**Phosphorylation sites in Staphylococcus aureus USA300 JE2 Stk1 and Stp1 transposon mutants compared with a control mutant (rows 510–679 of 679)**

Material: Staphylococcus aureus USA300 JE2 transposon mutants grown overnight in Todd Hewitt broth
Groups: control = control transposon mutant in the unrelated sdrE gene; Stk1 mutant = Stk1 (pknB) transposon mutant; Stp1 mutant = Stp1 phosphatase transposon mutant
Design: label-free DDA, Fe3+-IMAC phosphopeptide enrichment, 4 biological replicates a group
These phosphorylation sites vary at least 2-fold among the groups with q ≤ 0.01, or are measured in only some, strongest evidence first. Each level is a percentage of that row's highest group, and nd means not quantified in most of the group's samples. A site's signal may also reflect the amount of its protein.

| symbol | site | accession | description | control | Stk1 mutant | Stp1 mutant |
| --- | --- | --- | --- | --- | --- | --- |
| rpsJ | T44 | Q2FEN8 | Small ribosomal subunit protein uS10 | 100 | 62 | 40 |
| ppaC | S206 | Q2FFH6 | Probable manganese-dependent inorganic pyrophosphatase | 100 | 46 | nd |
| prfA | H181 | Q2FF10 | Peptide chain release factor 1 | 35 | 89 | 100 |
| SAUSA300_0383 | S275 | A0A0H2XIC4 | DNA-binding protein | 100 | 92 | 47 |
| katA | S399 | Q2FH99 | Catalase | 85 | 100 | 41 |
| SAUSA300_0668 | T38 | A0A0H2XG53 | Uncharacterized protein | 100 | 35 | 77 |
| secA1 | S565 | Q2FIN8 | Protein translocase subunit SecA 1 | 36 | nd | 100 |
| SAUSA300_2097 | S34 | A0A0H2XJE5 | NAD(P)-binding domain-containing protein | 36 | 100 | 45 |
| HMPREF0776_0091 | T136 | A0A0H2XEY2 | Thioredoxin family protein | 43 | nd | 100 |
| folD | S190 | Q2FI15 | Bifunctional protein FolD | 36 | 50 | 100 |
| HMPREF0776_2770 | S144 | A0A0H2XJG9 | Maebl | 100 | 57 | 40 |
| SAUSA300_2258 | T838 | Q2FEI5 | Putative formate dehydrogenase SAUSA300_2258 | 100 | 92 | 38 |
| SAUSA300_1728 | H174 | A0A0H2XII4 | Oxidoreductase, aldo/keto reductase family | 58 | 34 | 100 |
| SAUSA300_0420 | S296 | A0A0H2XKB6 | Cytosolic protein | 67 | 100 | 39 |
| rplF | T42 | Q2FEQ4 | Large ribosomal subunit protein uL6 | 52 | 43 | 100 |
| SAUSA300_2076 | S304 | Q2FF06 | Putative aldehyde dehydrogenase | 43 | 100 | 76 |
| rpmE2 | S54 | Q2FF08 | Large ribosomal subunit protein bL31B | 100 | 53 | 35 |
| SAUSA300_2447 | T99 | A0A0H2XE56 | DUF2188 domain-containing protein | 100 | 40 | nd |
| asp23 | T16 | Q2FEV0 | Alkaline shock protein 23 | 97 | 100 | 43 |
| acnA | Y154 | A0A0H2XKH5 | Aconitate hydratase | 40 | 69 | 100 |
| rplE | S24 | Q2FEQ1 | Large ribosomal subunit protein uL5 | 100 | 38 | nd |
| SAUSA300_0485 | Y12 | A0A0H2XFQ2 | Cell-division initiation protein | 48 | 100 | 46 |
| acnA | S412 | A0A0H2XKH5 | Aconitate hydratase | 100 | 65 | 43 |
| lipA | H50 | Q2FIE9 | Lipoyl synthase | 100 | 37 | nd |
| SAUSA300_2447 | T111 | A0A0H2XE56 | DUF2188 domain-containing protein | 100 | 48 | nd |
| SAUSA300_2576 | S622 | A0A0H2XII5 | Phosphotransferase system, fructose-specific IIABC component | 48 | 56 | 100 |
| menB | S149 | A0A0H2XH50 | 1,4-dihydroxy-2-naphthoyl-CoA synthase | 100 | 93 | 48 |
| ptsI | T207 | A0A0H2XJZ3 | Phosphoenolpyruvate-protein phosphotransferase | 100 | 46 | nd |
| SAUSA300_0383 | S227 | A0A0H2XIC4 | DNA-binding protein | 79 | 48 | 100 |
| tuf | T17 | Q2FJ92 | Elongation factor Tu | 100 | 38 | 62 |
| SAUSA300_1798 | S138 | A0A0H2XHP5 | DNA-binding response regulator | 100 | 73 | 39 |
| treP | S39 | A0A0H2XIT5 | PTS system, trehalose-specific IIBC component | 37 | 87 | 100 |
| ahpF | T194 | A0A0H2XHQ4 | Alkyl hydroperoxide reductase, subunit F | 100 | 74 | 44 |
| SAUSA300_1003 | Y185 | A0A0H2XJD9 | Uncharacterized protein | 47 | 100 | 45 |
| panC | H13 | Q2FDR1 | Pantothenate synthetase | 51 | 37 | 100 |
| ahpF | H337 | A0A0H2XHQ4 | Alkyl hydroperoxide reductase, subunit F | 40 | 88 | 100 |
| rsbW | S15 | Q2FF59 | Serine-protein kinase RsbW | 45 | 100 | 49 |
| acsA | S310 | A0A0H2XH26 | Acetyl-coenzyme A synthetase | 46 | 100 | 69 |
| SAUSA300_1698 | T58 | A0A0H2XFG6 | YtxH domain-containing protein | 100 | 60 | 50 |
| lyrA | Y272 | Q2FEG1 | Lysostaphin resistance protein A | 51 | 100 | 44 |
| rplR | T25 | Q2FEQ5 | Large ribosomal subunit protein uL18 | 100 | 38 | nd |
| miaB | S9 | Q2FHE6 | tRNA-2-methylthio-N(6)-dimethylallyladenosine synthase | 100 | 38 | nd |
| dnaI | S6 | A0A0H2XJA9 | Primosomal protein DnaI | 100 | 79 | 46 |
| clpC | S148 | Q2FJB5 | ATP-dependent Clp protease ATP-binding subunit ClpC | 100 | 65 | 38 |
| pdhB | S160 | A0A0H2XFH8 | Pyruvate dehydrogenase E1 component, beta subunit | 100 | 61 | 47 |
| SAUSA300_0329 | S308 | A0A0H2XG46 | Putative oxidoreductase | 85 | 44 | 100 |
| rpsT | T80 | Q2FGD8 | Small ribosomal subunit protein bS20 | 100 | 40 | nd |
| SAUSA300_2447 | T112 | A0A0H2XE56 | DUF2188 domain-containing protein | 100 | 47 | nd |
| rpsQ | T66 | Q2FEP8 | Small ribosomal subunit protein uS17 | 100 | 49 | 81 |
| SAUSA300_2322 | H199 | A0A0H2XI31 | Transcriptional regulator, TetR family | nd | 37 | 100 |
| rpsP | S44 | Q2FHK0 | Small ribosomal subunit protein bS16 | 100 | 75 | 49 |
| glnA | S319 | A0A0H2XHM8 | Glutamine synthetase | 64 | 45 | 100 |
| manA | S98 | A0A0H2XHT2 | Mannose-6-phosphate isomerase | 42 | 100 | 51 |
| map | T153 | A0A0H2XG88 | Methionine aminopeptidase | 40 | nd | 100 |
| SAUSA300_1003 | Y160 | A0A0H2XJD9 | Uncharacterized protein | 42 | 100 | 37 |
| folD | S175 | Q2FI15 | Bifunctional protein FolD | 100 | 46 | nd |
| pdhB | S230 | A0A0H2XFH8 | Pyruvate dehydrogenase E1 component, beta subunit | 100 | 58 | 48 |
| SAUSA300_0236 | S475 | A0A0H2XGK7 | PTS system, IIBC components | 42 | nd | 100 |
| rpsP | T70 | Q2FHK0 | Small ribosomal subunit protein bS16 | 100 | 44 | 47 |
| HMPREF0776_2770 | T16 | A0A0H2XJG9 | Maebl | 75 | 42 | 100 |
| SAUSA300_2065 | S301 | A0A0H2XE45 | UDP-N-acetylglucosamine 2-epimerase | 48 | 100 | 67 |
| deoC | T162 | A0A0H2XFP3 | Deoxyribose-phosphate aldolase | 100 | 42 | nd |
| clpC | Y381 | Q2FJB5 | ATP-dependent Clp protease ATP-binding subunit ClpC | 37 | nd | 100 |
| infB | T243 | Q2FHG9 | Translation initiation factor IF-2 | 100 | 46 | nd |
| katA | T9 | Q2FH99 | Catalase | 46 | 40 | 100 |
| srrA | T86 | A0A0H2XI68 | Staphylococcal respiratory response protein, SrrA | 64 | 100 | 43 |
| rplL | H4 | Q2FJA0 | Large ribosomal subunit protein bL12 | 83 | 40 | 100 |
| sucD | S253 | A0A0H2XIE1 | Succinate--CoA ligase | 44 | 100 | 59 |
| rplA | T146 | Q2FJA2 | Large ribosomal subunit protein uL1 | 42 | 61 | 100 |
| ftsZ | T66 | A0A0H2XK58 | Cell division protein FtsZ | 100 | 47 | nd |
| SAUSA300_1909 | T2 | A0A0H2XEY2 | Thioredoxin family protein | 100 | 70 | 43 |
| SAUSA300_1003 | Y161 | A0A0H2XJD9 | Uncharacterized protein | 42 | 100 | 44 |
| fba | Y184 | A0A0H2XHZ5 | Fructose bisphosphate aldolase | 41 | 100 | nd |
| icd | S38 | A0A0H2XHS2 | Isocitrate dehydrogenase | 50 | 41 | 100 |
| SAUSA300_2021 | S278 | A0A0H2XFU0 | S1 RNA binding domain protein | 55 | 100 | 41 |
| asp23 | S110 | Q2FEV0 | Alkaline shock protein 23 | 88 | 42 | 100 |
| SAUSA300_2275 | T12 | A0A0H2XK08 | Oxidoreductase, short chain dehydrogenase/reductase family | 100 | 43 | nd |
| mtlD | S230 | Q2FEX4 | Mannitol-1-phosphate 5-dehydrogenase | 44 | 100 | 60 |
| glnA | S327 | A0A0H2XHM8 | Glutamine synthetase | 43 | 47 | 100 |
| clfA | T208 | A0A0H2XG16 | Clumping factor A | 100 | 67 | 43 |
| HMPREF0776_1457 | S103 | A0A0E1VKC4 | Cardiolipin synthase | 66 | 100 | 45 |
| rpsA | T82 | A0A0H2XIC6 | 30S ribosomal protein S1 | 100 | 53 | nd |
| glmM | T7 | Q2FEX1 | Phosphoglucosamine mutase | 51 | 100 | 45 |
| SAUSA300_2518 | T47 | Q2FDS6 | Uncharacterized hydrolase SAUSA300_2518 | 100 | 40 | 63 |
| SAUSA300_1780 | T183 | A0A0H2XIL8 | Serine hydrolase family protein | 42 | 41 | 100 |
| sdhA | S252 | A0A0H2XHU1 | Succinate dehydrogenase, flavoprotein subunit | 51 | 41 | 100 |
| SAUSA300_1844 | T43 | A0A0H2XHS7 | Bacterioferritin comigratory protein | 100 | 85 | 48 |
| SAUSA300_0518 | S146 | A0A0H2XF92 | NYN domain-containing protein | 96 | 100 | 49 |
| SAUSA300_1911 | T40 | A0A0H2XHM2 | ABC transporter, ATP-binding protein | 44 | nd | 100 |
| fba | Y61 | A0A0H2XHZ5 | Fructose bisphosphate aldolase | 45 | 100 | 50 |
| glmS | S242 | A0A0H2XFA9 | Glutamine--fructose-6-phosphate aminotransferase [isomerizing] | 48 | 100 | 66 |
| SAUSA300_1792 | S584 | A0A0H2XGS8 | YhaN AAA domain-containing protein | 100 | 56 | 46 |
| SAUSA300_1006 | Y29 | Q2FHX4 | UPF0637 protein SAUSA300_1006 | 48 | 44 | 100 |
| gudB | T51 | A0A0H2XHC2 | Glutamate dehydrogenase | 70 | 43 | 100 |
| rplO | S12 | Q2FEQ8 | Large ribosomal subunit protein uL15 | 100 | 43 | nd |
| SAUSA300_2097 | S124 | A0A0H2XJE5 | NAD(P)-binding domain-containing protein | 80 | 100 | 48 |
| rpsA | T72 | A0A0H2XIC6 | 30S ribosomal protein S1 | 100 | 48 | 60 |
| murA | T81 | A0A0H2XGP3 | UDP-N-acetylglucosamine 1-carboxyvinyltransferase | 46 | 100 | 48 |
| tdk | S57 | Q2FF09 | Thymidine kinase | 47 | 76 | 100 |
| cshA | S258 | Q2FF45 | DEAD-box ATP-dependent RNA helicase CshA | 50 | 100 | 54 |
| SAUSA300_2447 | S138 | A0A0H2XE56 | DUF2188 domain-containing protein | nd | 100 | 46 |
| pdhB | S161 | A0A0H2XFH8 | Pyruvate dehydrogenase E1 component, beta subunit | 100 | 65 | 47 |
| SAUSA300_2100 | T337 | A0A0H2XJU8 | Lytic regulatory protein | 44 | 100 | 88 |
| odhB | T105 | Q2FH26 | Dihydrolipoyllysine-residue succinyltransferase component of 2-oxoglutarate dehydrogenase complex | nd | 100 | 44 |
| infA | T63 | Q2FER1 | Translation initiation factor IF-1 | 44 | 88 | 100 |
| rocF | S198 | A0A0H2XH65 | Arginase | 45 | 100 | nd |
| ribE | S79 | A0A0H2XJ08 | Riboflavin synthase, alpha subunit | 45 | nd | 100 |
| treP | T29 | A0A0H2XIT5 | PTS system, trehalose-specific IIBC component | 49 | 73 | 100 |
| pnbA | S341 | A0A0H2XHF0 | Carboxylic ester hydrolase | 100 | 45 | nd |
| manA | H205 | A0A0H2XE87 | Mannose-6-phosphate isomerase, class I | 45 | 54 | 100 |
| SAUSA300_1683 | S2 | A0A0H2XI85 | Chorismate mutase/phospho-2-dehydro-3-deoxyheptonate aldolase | 80 | 45 | 100 |
| fba | S282 | A0A0H2XHZ5 | Fructose bisphosphate aldolase | 47 | 100 | nd |
| katA | T65 | Q2FH99 | Catalase | 100 | 78 | 49 |
| pdhA | T274 | A0A0H2XHD5 | Pyruvate dehydrogenase E1 component, alpha subunit | 100 | 50 | nd |
| mcsB | S25 | Q2FJB6 | Protein-arginine kinase | 49 | 46 | 100 |
| SAUSA300_0014 | S514 | A0A0H2XJV8 | DHH subfamily 1 protein | 47 | 66 | 100 |
| clpB | S459 | A0A0H2XFR7 | Chaperone protein ClpB | 100 | 48 | nd |
| rpmI | S53 | Q2FG57 | Large ribosomal subunit protein bL35 | 100 | 99 | 49 |
| accA | S17 | Q2FG38 | Acetyl-coenzyme A carboxylase carboxyl transferase subunit alpha | 50 | 90 | 100 |
| rpsK | S95 | Q2FER4 | Small ribosomal subunit protein uS11 | 100 | 51 | 49 |
| SAUSA300_0014 | H558 | A0A0H2XJV8 | DHH subfamily 1 protein | 49 | 100 | 88 |
| SAUSA300_1863 | S33 | A0A0H2XI52 | YtxH domain-containing protein | 100 | 51 | 47 |
| SAUSA300_2453 | T100 | A0A0H2XHT0 | ABC transporter, ATP-binding protein | 49 | nd | 100 |
| menA | Y5 | A0A0H2XEM6 | 1,4-dihydroxy-2-naphthoate octaprenyltransferase | 49 | 100 | nd |
| SAUSA300_1523 | T220 | Q2FGG0 | Putative pyruvate, phosphate dikinase regulatory protein | 53 | 50 | 100 |
| SAUSA300_1534 | T176 | A0A0H2XE66 | Uncharacterized protein | 97 | 100 | 49 |
| SAUSA300_0383 | T201 | A0A0H2XIC4 | DNA-binding protein | 100 | 76 | 50 |
| rpsE | T103 | Q2FEQ6 | Small ribosomal subunit protein uS5 | 100 | 50 | nd |
| SAUSA300_0172 | S5 | A0A0H2XGJ8 | Uncharacterized protein | 62 | nd | 100 |
| rpsL | T36 | Q2FJ95 | Small ribosomal subunit protein uS12 | 100 | 40 | nd |
| ftsZ | T145 | A0A0H2XK58 | Cell division protein FtsZ | 100 | 54 | nd |
| pyrR | S79 | Q2FHP0 | Bifunctional protein PyrR | 100 | 48 | nd |
| clpC | T505 | Q2FJB5 | ATP-dependent Clp protease ATP-binding subunit ClpC | 100 | 50 | nd |
| SAUSA300_2076 | T283 | Q2FF06 | Putative aldehyde dehydrogenase | 100 | 56 | nd |
| ldh2 | T54 | Q2FDQ7 | L-lactate dehydrogenase 2 | 100 | 60 | nd |
| sdhB | S209 | A0A0H2XHE6 | Succinate dehydrogenase, iron-sulfur protein | 100 | 63 | nd |
| folE2 | T25 | Q2FJ74 | GTP cyclohydrolase FolE2 | 100 | 68 | nd |
| grpE | S28 | Q2FGE2 | Protein GrpE | 100 | 68 | nd |
| SAUSA300_2076 | T316 | Q2FF06 | Putative aldehyde dehydrogenase | 69 | 100 | nd |
| rpsU | T28 | Q2FGE8 | Small ribosomal subunit protein bS21 | 100 | 81 | nd |
| aldA | S488 | Q2FK94 | Putative aldehyde dehydrogenase AldA | 83 | 100 | nd |
| sepF | S58 | Q2FHP8 | Cell division protein SepF | 100 | 83 | nd |
| SAUSA300_0383 | S146 | A0A0H2XIC4 | DNA-binding protein | 100 | 83 | nd |
| SAUSA300_1112 | S175 | A0A0H2XF73 | Protein phosphatase 2C domain protein | 100 | 87 | nd |
| mqo | S117 | A0A0H2XHG3 | Probable malate:quinone oxidoreductase | nd | 100 | 87 |
| SAUSA300_1648 | S2 | A0A0H2XH21 | Putative NADP-dependent malic enzyme | 89 | nd | 100 |
| secA1 | S577 | Q2FIN8 | Protein translocase subunit SecA 1 | 95 | 100 | nd |
| aldA | S475 | Q2FK94 | Putative aldehyde dehydrogenase AldA | 97 | 100 | nd |
| SAUSA300_1716 | S50 | A0A0H2XIT6 | FAD-dependent urate hydroxylase HpyO/Asp monooxygenase CreE-like FAD/NAD(P)-binding domain-containing protein | nd | 98 | 100 |
| SAUSA300_0383 | T199 | A0A0H2XIC4 | DNA-binding protein | 99 | 100 | nd |
| pyk | S486 | Q2FG40 | Pyruvate kinase | 100 | nd | nd |
| SAUSA300_1971 | T140 | A0A0H2XJC8 | Phi77 ORF017-like protein | nd | nd | 100 |
| rplR | S23 | Q2FEQ5 | Large ribosomal subunit protein uL18 | 100 | nd | nd |
| rpmD | T9 | Q2FEQ7 | Large ribosomal subunit protein uL30 | 100 | nd | nd |
| rpmA | S43 | Q2FG82 | Large ribosomal subunit protein bL27 | 100 | nd | nd |
| lacE | S447 | A0A0H2XGH3 | PTS system, lactose-specific IIBC component | nd | nd | 100 |
| pknB | T335 | A0A0H2XGG5 | Protein kinase | nd | nd | 100 |
| rpsU | S42 | Q2FGE8 | Small ribosomal subunit protein bS21 | 100 | nd | nd |
| clfA | S61 | A0A0H2XG16 | Clumping factor A | 100 | nd | nd |
| SAUSA300_2146 | T27 | A0A0H2XEE2 | Zinc-type alcohol dehydrogenase-like protein | nd | nd | 100 |
| tuf | S123 | Q2FJ92 | Elongation factor Tu | 100 | nd | nd |
| rplL | T61 | Q2FJA0 | Large ribosomal subunit protein bL12 | 100 | nd | nd |
| accD | T239 | Q2FG37 | Acetyl-coenzyme A carboxylase carboxyl transferase subunit beta | nd | nd | 100 |
| SAUSA300_1003 | S303 | A0A0H2XJD9 | Uncharacterized protein | 100 | nd | nd |
| SAUSA300_1793 | T254 | A0A0H2XFI3 | Calcineurin-like phosphoesterase domain-containing protein | nd | 100 | nd |
| rpsP | T68 | Q2FHK0 | Small ribosomal subunit protein bS16 | 100 | nd | nd |
| hprK | S294 | Q2FIN3 | HPr kinase/phosphorylase | nd | nd | 100 |
| SAUSA300_1450 | S57 | A0A0H2XIY8 | Oxidoreductase, aldo/keto reductase family | nd | 100 | nd |
| SAUSA300_2132 | T25 | Q2FEV9 | UPF0457 protein SAUSA300_2132 | nd | 100 | nd |
| pknB | T315 | A0A0H2XGG5 | Protein kinase | nd | nd | 100 |